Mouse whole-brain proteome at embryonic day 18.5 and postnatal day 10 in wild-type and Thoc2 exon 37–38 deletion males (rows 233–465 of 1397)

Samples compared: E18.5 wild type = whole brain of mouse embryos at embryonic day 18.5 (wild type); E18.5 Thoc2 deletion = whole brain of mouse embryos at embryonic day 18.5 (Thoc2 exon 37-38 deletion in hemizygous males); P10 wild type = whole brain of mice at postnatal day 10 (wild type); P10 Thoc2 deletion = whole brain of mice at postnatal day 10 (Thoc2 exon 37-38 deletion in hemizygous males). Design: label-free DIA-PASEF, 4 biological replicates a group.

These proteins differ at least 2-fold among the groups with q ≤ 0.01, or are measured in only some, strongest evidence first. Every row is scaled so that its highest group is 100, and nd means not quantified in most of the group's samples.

gene name	protein name	E18.5 wild type	E18.5 Thoc2 deletion	P10 wild type	P10 Thoc2 deletion
Gda	Guanine deaminase	6	5	88	100
Efnb1	Ephrin-B1	100	45	16	9
Tpd52	Tumor protein D52	19	25	100	91
Bin1	Myc box-dependent-interacting protein 1	26	22	98	100
Atp5f1d	ATP synthase F(1) complex subunit delta, mitochondrial	27	17	100	81
Asrgl1	Isoaspartyl peptidase/L-asparaginase	19	19	100	94
Psme2	Proteasome activator complex subunit 2	89	100	15	18
Atp6v1d	V-type proton ATPase subunit D	16	20	83	100
Pgm2	Phosphopentomutase	68	100	20	16
Nova1	RNA-binding protein Nova-1	100	66	21	22
Pygm	Glycogen phosphorylase, muscle form	22	29	100	90
Tuba4a	Tubulin alpha-4A chain	14	22	100	89
Ndufa11	NADH dehydrogenase [ubiquinone] 1 alpha subcomplex subunit 11	32	10	100	75
Znf207	BUB3-interacting and GLEBS motif-containing protein ZNF207	90	100	21	19
Cyp46a1	Cholesterol 24-hydroxylase	24	14	100	82
Ube2h	Ubiquitin-conjugating enzyme E2 H	100	10	59	52
Supt16h	FACT complex subunit SPT16	97	100	18	27
Syt5	Synaptotagmin-5	39	5	78	100
Ldhb	L-lactate dehydrogenase B chain	28	25	100	96
Ube2i	SUMO-conjugating enzyme UBC9	54	100	19	18
Tst	Thiosulfate sulfurtransferase	25	17	100	91
Sirpa	Tyrosine-protein phosphatase non-receptor type substrate 1	11	15	100	96
Hnrnpab	Heterogeneous nuclear ribonucleoprotein A/B	72	100	18	21
Efhd2	EF-hand domain-containing protein D2	24	19	100	98
Aldoc	Fructose-bisphosphate aldolase C	22	20	94	100
Pogz	Pogo transposable element with ZNF domain	100	100	20	16
Strbp	Spermatid perinuclear RNA-binding protein	64	100	15	20
Prmt8	Protein arginine N-methyltransferase 8	76	100	18	14
Ndufs5	NADH dehydrogenase [ubiquinone] iron-sulfur protein 5	13	26	100	99
Atp2b4	Plasma membrane calcium-transporting ATPase 4	23	18	99	100
Fubp1	Far upstream element-binding protein 1	100	84	19	22
Pcp4	Calmodulin regulator protein PCP4	19	22	89	100
Grin2b	Glutamate receptor ionotropic, NMDA 2B	21	16	89	100
Ewsr1	RNA-binding protein EWS	56	100	16	23
Lrrc7	Leucine-rich repeat-containing protein 7	14	nd	100	99
H1-4	Histone H1.4	82	100	19	20
H2ac4/H2ac6/H2ac7/…	Histone H2A type 1-B	100	72	14	17
Smarca5	SWI/SNF-related matrix-associated actin-dependent regulator of chromatin subfamily A member 5	87	100	13	18
Idh3a	Isocitrate dehydrogenase [NAD] subunit alpha, mitochondrial	22	23	100	94
Arhgap44	Rho GTPase-activating protein 44	16	15	100	98
Hnrnph1	Heterogeneous nuclear ribonucleoprotein H	100	93	27	26
Iqsec1	IQ motif and SEC7 domain-containing protein 1	19	34	97	100
Atp5pd	ATP synthase peripheral stalk subunit d, mitochondrial	18	26	99	100
Cltc	Clathrin heavy chain 1	26	26	94	100
Rcc2	Protein RCC2	100	59	10	11
Chn1	N-chimaerin	100	68	19	13
Map1b	Microtubule-associated protein 1B	100	99	33	30
Purb	Transcriptional regulator protein Pur-beta	13	17	100	84
Cadps	Calcium-dependent secretion activator 1	29	25	100	95
Srsf7	Serine/arginine-rich splicing factor 7	89	100	20	27
Lin7a	Protein lin-7 homolog A	19	25	92	100
Dlgap2	Disks large-associated protein 2	10	nd	77	100
Amz2	Archaemetzincin-2	63	100	7	10
Bzw1	eIF5-mimic protein 2	100	82	21	18
Nceh1	Neutral cholesterol ester hydrolase 1	22	18	100	99
Bdh1	D-beta-hydroxybutyrate dehydrogenase, mitochondrial	27	22	100	87
Ndufa10	NADH dehydrogenase [ubiquinone] 1 alpha subcomplex subunit 10, mitochondrial	25	24	90	100
Elavl2	ELAV-like protein 2	100	75	25	23
Irf2bpl	Probable E3 ubiquitin-protein ligase IRF2BPL	75	100	11	13
Pdcl3	Phosducin-like protein 3	100	94	23	12
Phf24	PHD finger protein 24	26	19	95	100
Elp3	Elongator complex protein 3	93	100	21	23
Scamp5	Secretory carrier-associated membrane protein 5	17	23	97	100
Shank1	SH3 and multiple ankyrin repeat domains protein 1	20	19	76	100
Atp6v1e1	V-type proton ATPase subunit E 1	28	23	100	90
Pgap1	GPI inositol-deacylase	100	66	15	15
Ndufs7	NADH dehydrogenase [ubiquinone] iron-sulfur protein 7, mitochondrial	28	25	100	93
Atp5me	ATP synthase F(0) complex subunit e, mitochondrial	40	21	100	87
Prdx5	Peroxiredoxin-5, mitochondrial	25	22	100	98
H2az1/H2az2	Histone H2A.Z	65	100	16	18
Prdx3	Thioredoxin-dependent peroxide reductase, mitochondrial	28	27	100	92
Sptan1	Spectrin alpha chain, non-erythrocytic 1	30	28	100	100
Septin7	Septin-7	27	32	88	100
Flna	Filamin-A	100	78	22	20
Sgip1	SH3-containing GRB2-like protein 3-interacting protein 1	19	24	91	100
Srsf3	Serine/arginine-rich splicing factor 3	53	100	21	31
Ehd3	EH domain-containing protein 3	26	27	98	100
Nono	Non-POU domain-containing octamer-binding protein	86	100	25	25
Slc38a3	Sodium-coupled neutral amino acid transporter 3	23	16	100	93
Isca1	Iron-sulfur cluster assembly 1 homolog, mitochondrial	38	16	100	99
Srcin1	SRC kinase signaling inhibitor 1	26	21	100	85
Ddx39a	ATP-dependent RNA helicase DDX39A	69	100	23	36
Khdrbs1	KH domain-containing, RNA-binding, signal transduction-associated protein 1	60	100	19	24
Snrpe	Small nuclear ribonucleoprotein E	99	100	21	27
Got2	Aspartate aminotransferase, mitochondrial	26	28	100	97
Brox	BRO1 domain-containing protein BROX	100	53	18	19
Atat1	Alpha-tubulin N-acetyltransferase 1	99	100	24	25
Hmgcs1	Hydroxymethylglutaryl-CoA synthase, cytoplasmic	100	98	35	26
Gria1	Glutamate receptor 1	19	19	79	100
Cbx5	Chromobox protein homolog 5	54	100	15	13
Atcay	Caytaxin	18	24	85	100
Cadm4	Cell adhesion molecule 4	21	29	72	100
Hmgb2	High mobility group protein B2	79	100	15	14
Rps15	Small ribosomal subunit protein uS19	100	78	29	24
Rpl11	Large ribosomal subunit protein uL5	100	82	26	23
Bsg	Basigin	28	25	100	90
Lrch2	Leucine-rich repeat and calponin homology domain-containing protein 2	100	72	16	12
Nsun2	RNA cytosine C(5)-methyltransferase NSUN2	100	88	21	16
Aldh5a1	Succinate-semialdehyde dehydrogenase, mitochondrial	22	29	100	87
Mug1	Murinoglobulin-1	55	7	51	100
Tomm70	Mitochondrial import receptor subunit TOM70	33	31	100	99
Mta2	Metastasis-associated protein MTA2	86	100	22	21
Setd7	Histone-lysine N-methyltransferase SETD7	9	25	100	84
Smarcb1	SWI/SNF-related matrix-associated actin-dependent regulator of chromatin subfamily B member 1	100	94	19	18
Ndufs3	NADH dehydrogenase [ubiquinone] iron-sulfur protein 3, mitochondrial	29	27	96	100
Jpt2	Jupiter microtubule associated homolog 2	100	59	15	9
Sptbn1	Spectrin beta chain, non-erythrocytic 1	32	30	100	97
Ruvbl1	RuvB-like 1	100	78	32	26
Tubb4a	Tubulin beta-4A chain	31	29	87	100
Gpm6b	Neuronal membrane glycoprotein M6-b	18	19	100	92
Lgi1	Leucine-rich glioma-inactivated protein 1	11	13	68	100
Dlat	Dihydrolipoyllysine-residue acetyltransferase component of pyruvate dehydrogenase complex, mitochondrial	30	21	100	86
Rps25	Small ribosomal subunit protein eS25	93	100	31	25
Gas7	Growth arrest-specific protein 7	27	17	98	100
Ubr3	E3 ubiquitin-protein ligase UBR3	38	100	16	14
Akap12	A-kinase anchor protein 12	100	61	28	22
Gsta4	Glutathione S-transferase A4	23	13	86	100
Ttyh1	Protein tweety homolog 1	17	17	90	100
Rpl21	Large ribosomal subunit protein eL21	100	56	23	14
Mybbp1a	Myb-binding protein 1A	100	96	23	24
Ptbp2	Polypyrimidine tract-binding protein 2	99	100	24	25
Clic1	Chloride intracellular channel protein 1	100	68	23	23
Rrm1	Ribonucleoside-diphosphate reductase large subunit	83	100	11	18
Ppp3r1	Calcineurin subunit B type 1	29	37	93	100
Ilf2	Interleukin enhancer-binding factor 2	100	70	24	29
Arih1	E3 ubiquitin-protein ligase ARIH1	74	100	24	21
Slc4a10	Sodium-driven chloride bicarbonate exchanger	22	16	94	100
Snrpd3	Small nuclear ribonucleoprotein Sm D3	100	88	19	25
Ssrp1	FACT complex subunit SSRP1	68	100	18	19
Ppm1h	Protein phosphatase 1H	15	24	100	89
Mpp2	MAGUK p55 subfamily member 2	32	24	82	100
Gnb5	Guanine nucleotide-binding protein subunit beta-5	23	20	87	100
Paf1	RNA polymerase II-associated factor 1 homolog	100	47	13	12
Scn2a	Sodium channel protein type 2 subunit alpha	29	25	95	100
Rpl13	Large ribosomal subunit protein eL13	100	87	34	25
Hspa4l	Heat shock 70 kDa protein 4L	21	23	100	94
Aco2	Aconitate hydratase, mitochondrial	27	26	100	91
Ccdc136	Coiled-coil domain-containing protein 136	18	nd	98	100
Slc2a3	Solute carrier family 2, facilitated glucose transporter member 3	24	21	100	88
Slc25a11	Mitochondrial 2-oxoglutarate/malate carrier protein	25	25	100	99
Ilf3	Interleukin enhancer-binding factor 3	100	94	27	27
Pdha1	Pyruvate dehydrogenase E1 component subunit alpha, somatic form, mitochondrial	25	38	100	95
Psme1	Proteasome activator complex subunit 1	94	100	32	29
Atxn10	Ataxin-10	100	95	33	25
C2cd2l	Phospholipid transfer protein C2CD2L	18	19	100	100
Ndufb6	NADH dehydrogenase [ubiquinone] 1 beta subcomplex subunit 6	30	19	100	68
Cyp51a1	Lanosterol 14-alpha demethylase	100	100	29	27
Robo1	Roundabout homolog 1	100	67	21	24
Usp47	Ubiquitin carboxyl-terminal hydrolase 47	100	71	28	25
Sncb	Beta-synuclein	14	13	100	89
Wdr7	WD repeat-containing protein 7	29	26	100	88
Mea1	Male-enhanced antigen 1	100	59	22	14
Anp32b	Acidic leucine-rich nuclear phosphoprotein 32 family member B	100	95	39	21
Dlg3	Disks large homolog 3	30	26	85	100
Actn1	Alpha-actinin-1	27	26	91	100
Uqcrc1	Cytochrome b-c1 complex subunit 1, mitochondrial	28	30	98	100
Cdc5l	Cell division cycle 5-like protein	100	80	23	24
Ncam2	Neural cell adhesion molecule 2	28	35	91	100
Hpca	Neuron-specific calcium-binding protein hippocalcin	26	25	79	100
Dmtn	Dematin	27	21	97	100
Plcb1	1-phosphatidylinositol 4,5-bisphosphate phosphodiesterase beta-1	29	30	93	100
Myh11	Myosin-11	100	91	17	13
Idh1	Isocitrate dehydrogenase [NADP] cytoplasmic	100	90	31	27
Flot2	Flotillin-2	28	30	100	96
Rps6	Small ribosomal subunit protein eS6	100	84	25	22
Ntm	Neurotrimin	26	38	98	100
Plec	Plectin	30	29	100	92
Fbxl16	F-box/LRR-repeat protein 16	24	34	100	99
Tnpo1	Transportin-1	100	38	21	18
Ubtf	Nucleolar transcription factor 1	100	89	28	27
Slc25a12	Electrogenic aspartate/glutamate antiporter SLC25A12, mitochondrial	40	31	100	93
Ngef	Ephexin-1	24	11	79	100
Stk4	Serine/threonine-protein kinase 4	100	52	27	20
Rab3c	Ras-related protein Rab-3C	30	30	100	95
Hepacam	Hepatic and glial cell adhesion molecule	20	16	92	100
Fads2	Acyl-CoA 6-desaturase	100	66	19	26
Atp5pb	ATP synthase peripheral stalk subunit b, mitochondrial	25	49	92	100
Acot1	Acyl-coenzyme A thioesterase 1	100	100	22	20
Cd9	CD9 antigen	15	52	64	100
Arl6ip5	PRA1 family protein 3	13	41	90	100
Prmt1	Protein arginine N-methyltransferase 1	96	100	29	34
Arfgef3	Brefeldin A-inhibited guanine nucleotide-exchange protein 3	38	13	100	93
Trip12	E3 ubiquitin-protein ligase TRIP12	100	59	27	20
Ptk7	Inactive tyrosine-protein kinase 7	100	43	19	11
Cdc16	Cell division cycle protein 16 homolog	100	46	17	21
Stim1	Stromal interaction molecule 1	13	17	72	100
Dlg2	Disks large homolog 2	25	34	100	89
Mtch2	Mitochondrial carrier homolog 2	21	26	80	100
Hint2	Adenosine 5'-monophosphoramidase HINT2	16	13	100	82
Nxn	Nucleoredoxin	100	39	15	19
Pde2a	cGMP-dependent 3',5'-cyclic phosphodiesterase	17	26	94	100
Cbx3	Chromobox protein homolog 3	90	100	28	26
Sfpq	Splicing factor, proline- and glutamine-rich	100	93	36	29
Dnajc6	Auxilin	29	25	100	85
Oxct1	Succinyl-CoA:3-ketoacid coenzyme A transferase 1, mitochondrial	39	34	100	94
Cracd	Capping protein-inhibiting regulator of actin dynamics	100	38	14	15
Dhfr	Dihydrofolate reductase	100	94	21	17
Gng7	Guanine nucleotide-binding protein G(I)/G(S)/G(O) subunit gamma-7	16	11	100	64
Dpp6	A-type potassium channel modulatory protein DPP6	21	29	74	100
Smarca4	SWI/SNF-related matrix-associated actin-dependent regulator of chromatin subfamily A member 4	100	95	23	25
Fgf12	Fibroblast growth factor 12	55	18	99	100
Fdps	Farnesyl pyrophosphate synthase	100	86	38	29
Hcfc1	Host cell factor 1	100	70	29	25
Rgs6	Regulator of G-protein signaling 6	13	20	92	100
Aldh1a1	Aldehyde dehydrogenase 1A1	30	18	100	91
Dmxl2	DmX-like protein 2	34	31	100	100
Mgst3	Glutathione S-transferase 3, mitochondrial	17	12	100	72
Pds5b	Sister chromatid cohesion protein PDS5 homolog B	nd	100	11	8
Ca4	Carbonic anhydrase 4	17	nd	81	100
Dhx15	ATP-dependent RNA helicase DHX15	100	86	28	32
Isoc1	Isochorismatase domain-containing protein 1	100	89	28	38
Ndrg3	Protein NDRG3	29	28	100	99
Ptk2b	Protein-tyrosine kinase 2-beta	53	100	23	21
Rpl31	Large ribosomal subunit protein eL31	100	78	25	25
Pdk2	[Pyruvate dehydrogenase (acetyl-transferring)] kinase isozyme 2, mitochondrial	15	nd	83	100
Mtco1	Cytochrome c oxidase subunit 1	14	29	67	100
Pgls	6-phosphogluconolactonase	100	54	24	19
Elp1	Elongator complex protein 1	100	89	34	31
Atp6v1h	V-type proton ATPase subunit H	31	33	89	100
Eif5b	Eukaryotic translation initiation factor 5B	98	100	29	28
Acsl1	Long-chain-fatty-acid--CoA ligase 1	20	26	100	92
Atp5f1c	ATP synthase F(1) complex subunit gamma, mitochondrial	27	39	92	100
Ppa2	Inorganic pyrophosphatase 2, mitochondrial	21	38	96	100
Hadhb	Trifunctional enzyme subunit beta, mitochondrial	30	40	90	100
Cnksr2	Connector enhancer of kinase suppressor of ras 2	18	32	89	100
Camlg	Guided entry of tail-anchored proteins factor CAMLG	100	67	25	13
Vgf	Neurosecretory protein VGF	36	20	100	98
Dlgap1	Disks large-associated protein 1	14	32	100	92
Prkra	Interferon-inducible double-stranded RNA-dependent protein kinase activator A	74	100	25	21
Lrrc59	Leucine-rich repeat-containing protein 59	100	86	28	23
Rbm17	Splicing factor 45	100	26	13	23
Sephs1	Selenide, water dikinase 1	100	71	24	23
Agap2	Arf-GAP with GTPase, ANK repeat and PH domain-containing protein 2	28	26	86	100